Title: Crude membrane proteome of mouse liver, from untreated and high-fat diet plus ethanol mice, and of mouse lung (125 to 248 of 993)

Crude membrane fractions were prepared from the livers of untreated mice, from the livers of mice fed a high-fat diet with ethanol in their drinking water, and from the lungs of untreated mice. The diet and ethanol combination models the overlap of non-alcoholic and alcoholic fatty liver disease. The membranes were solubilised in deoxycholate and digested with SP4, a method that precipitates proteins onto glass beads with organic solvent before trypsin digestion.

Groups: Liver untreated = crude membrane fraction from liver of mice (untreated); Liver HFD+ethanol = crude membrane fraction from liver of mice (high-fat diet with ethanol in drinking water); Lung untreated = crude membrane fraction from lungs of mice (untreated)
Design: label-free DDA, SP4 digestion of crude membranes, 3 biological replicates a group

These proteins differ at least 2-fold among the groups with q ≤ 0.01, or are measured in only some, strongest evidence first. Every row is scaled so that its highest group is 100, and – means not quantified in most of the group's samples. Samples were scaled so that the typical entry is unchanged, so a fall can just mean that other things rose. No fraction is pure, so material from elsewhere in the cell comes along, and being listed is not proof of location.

gene_name,Liver untreated,Liver HFD+ethanol,Lung untreated
Sod1,100,54,5
Lmnb1,4,2,100
Hpcal1,–,3,100
Akr1a1,100,70,3
Cox6b1,100,98,7
Vat1,5,20,100
Myh6,–,<1,100
Ugt2b17,70,100,2
Jup,5,3,100
Gnb1,7,12,100
Marcks,6,14,100
Mcl1,100,51,7
Rsu1,–,4,100
Rab8b,3,9,100
Btbd7,100,70,6
Nt5e,2,–,100
Hk1,1,2,100
Map4,1,3,100
Ndrg2,100,78,8
Cnpy2,100,86,5
Ppa1,100,21,1
Ctnnd1,4,3,100
Tln1,5,6,100
Lmna,15,5,100
Itga1,12,4,100
Ncl,6,4,100
Kdm6b,86,100,3
Mgst1,100,99,9
Itgam,–,3,100
Ugp2,58,100,8
Aak1,92,100,5
Ece1,3,13,100
Prkar2a,7,4,100
Alkal1,4,22,100
Rras,–,2,100
Tmod1,6,4,100
Sec14l4,100,58,8
Fam98b,100,71,9
Aqp1,4,7,100
Slc4a1,8,9,100
Actn1,2,6,100
Uox,89,100,2
Fermt2,2,3,100
Dnajb3,82,100,9
Coro1c,3,18,100
Q9D7E4,100,35,6
Adk,100,37,3
Stx7,5,14,100
Anxa1,4,19,100
Cap1,8,17,100
Itih1,2,2,100
Gpn1,100,87,9
Mbd3,–,<1,100
Tfap2d,97,100,5
Pgk1,100,55,7
Mpp1,6,10,100
Stra8,100,36,6
Hnrnpm,20,6,100
Tpm1,9,12,100
H1-2,25,11,100
Stk38,100,44,7
Taok2,100,3,–
Brca1,100,75,5
Cyp2f2,10,11,100
Prelp,5,6,100
Btbd3,76,100,8
Tjp1,2,–,100
Aebp1,100,46,8
Pecr,76,100,6
Arl6ip5,9,14,100
Gstt3,100,13,4
Ddx5,16,6,100
Ca3,100,10,–
Rap2a,–,5,100
Agrn,2,2,100
Prdx4,100,66,9
Bhmt,100,27,2
Vamp8,9,26,100
Srsf3,21,7,100
Lamp1,11,44,100
Etfb,100,55,7
Myh9,15,13,100
Tpi1,100,66,13
Ctnna1,23,10,100
Cbr1,100,93,11
Sar1b,100,28,4
Rhog,8,28,100
Gzf1,100,6,–
Kif5b,3,10,100
Ap2b1,15,6,100
H2az1,8,6,100
Stxbp3,5,22,100
Abcg5,100,88,10
Ilk,6,6,100
Nceh1,11,22,100
Pgam1,100,65,10
Cyp2d9,8,100,–
Aldh3b1,–,6,100
Ddx39a,100,21,3
Arhgap1,9,7,100
Rtn4,13,30,100
Enpep,10,14,100
Actn2,12,19,100
Tada2a,100,74,8
Slc25a13,100,72,13
Gng12,11,26,100
Tmt1a,12,18,100
Sh3glb1,–,9,100
Esd,100,81,10
Aldh9a1,100,48,4
Hsd17b13,18,100,10
Copa,18,7,100
Cds2,5,9,100
Barhl2,100,88,16
Tpd52l2,12,26,100
Cdh16,100,39,13
Pklr,100,51,8
H1-5,7,13,100
Ank1,15,11,100
Plpp1,9,–,100
Iyd,90,100,10
Aco1,100,56,5
Maoa,9,8,100
Abcb11,72,100,10